== Mouse lung proteome after LPS-induced lung injury with and without insulin treatment ==

Adult male C57BL/6 mice were given saline or bacterial lipopolysaccharide (LPS), a standard model of acute respiratory distress syndrome (ARDS), and some LPS-treated mice were also given insulin. Whole lung tissue was then analysed by label-free proteomics. ARDS involves lung inflammation, neutrophil influx and fluid accumulating in the alveoli. The study tested whether insulin limits this injury by damping autophagy, which breaks down the Na,K-ATPase that drives alveolar fluid clearance.

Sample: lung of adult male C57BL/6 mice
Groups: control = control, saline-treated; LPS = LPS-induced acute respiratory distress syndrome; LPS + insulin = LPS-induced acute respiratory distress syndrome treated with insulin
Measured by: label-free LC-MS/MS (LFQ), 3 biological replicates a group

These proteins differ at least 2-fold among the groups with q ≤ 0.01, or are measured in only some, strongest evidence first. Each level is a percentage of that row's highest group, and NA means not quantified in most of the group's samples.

gene name	protein name	control	LPS	LPS + insulin
Serpina3n	Serine protease inhibitor A3N	3	82	100
Mpo	Myeloperoxidase	6	100	91
S100a9	Protein S100-A9	7	100	96
Ltf	Lactotransferrin	6	100	80
Lrg1	Leucine-rich HEV glycoprotein	13	81	100
Ifit1	Antiviral innate immune response effector IFIT1	11	100	88
Ctsg	Cathepsin G	7	75	100
Itgam	Integrin alpha-M	12	100	90
Ngp	Neutrophilic granule protein	11	100	80
Hp	Haptoglobin	15	100	96
Lcn2	Neutrophil gelatinase-associated lipocalin	15	100	100
Chil3	Chitinase-like protein 3	18	100	85
Itih4	Inter alpha-trypsin inhibitor, heavy chain 4	14	77	100
Itgb2	Integrin beta-2	20	100	98
Orm1	Alpha-1-acid glycoprotein 1	21	94	100
Cybb	NADPH oxidase 2	21	93	100
Camp	Cathelicidin antimicrobial peptide	14	100	63
Ncf2	Neutrophil cytosol factor 2	16	100	95
Arhgdib	Rho GDP-dissociation inhibitor 2	22	100	83
Rac2	Ras-related C3 botulinum toxin substrate 2	18	100	82
Chi3l1	Chitinase-3-like protein 1	26	100	72
Cfb	Complement factor B	26	100	95
Ctps1	CTP synthase 1	32	100	94
Cd177	CD177 antigen	20	100	93
Hpx	Hemopexin	27	87	100
Iigp1	Interferon-inducible GTPase 1	34	100	100
Pygl	Glycogen phosphorylase, liver form	29	100	72
Gbp2	Guanylate-binding protein 2	40	96	100
Ifitm3	Interferon-induced transmembrane protein 3	45	100	92
Lgals3bp	Galectin-3-binding protein	37	92	100
Hpgd	15-hydroxyprostaglandin dehydrogenase [NAD(+)]	100	45	33
Ifit3	Interferon-induced protein with tetratricopeptide repeats 3	33	100	78
Isg15	Ubiquitin-like protein ISG15	31	100	85
Anxa1	Annexin A1	50	96	100
F13a1	Coagulation factor XIII A chain	45	100	91
C3	Complement C3	39	92	100
Hmgb2	High mobility group protein B2	36	94	100
Fgg	Fibrinogen gamma chain	39	68	100
Saa1	Serum amyloid A-1 protein	NA	39	100
Serpina1e	Alpha-1-antitrypsin 1-5	46	92	100
Fkbp5	Peptidyl-prolyl cis-trans isomerase FKBP5	49	100	92
Serpina3k	Serine protease inhibitor A3K	41	80	100
Cyrib	CYFIP-related Rac1 interactor B	45	100	90
G6pdx	Glucose-6-phosphate 1-dehydrogenase X	50	100	96
B2m	Beta-2-microglobulin	47	100	95
Tnnt2	Troponin T, cardiac muscle	100	66	50
Serpina3m	Serine protease inhibitor A3M	50	80	100
Nrp1	Neuropilin-1	100	51	46
Fgb	Fibrinogen beta chain	44	75	100
Coro1a	Coronin-1A	47	99	100
Ptma	Prothymosin alpha	47	68	100
Fga	Fibrinogen alpha chain	46	69	100

Neutrophil granule and surface proteins (Mpo, S100a9, Ltf, Ngp, Ctsg, Lcn2, Cd177, Itgam/Itgb2) are low in control lungs and high in both LPS groups, as are interferon-induced proteins (Ifit1, Iigp1, Gbp2, Ifitm3). Acute-phase plasma proteins such as haptoglobin, hemopexin, Orm1 and Itih4 rise in both LPS groups too, while the prostaglandin-degrading enzyme Hpgd is highest in control lungs. The LPS plus insulin group stays close to the LPS group for most of these proteins, and because lung tissue holds blood, part of the plasma-protein rise may reflect vascular leak into the injured lung.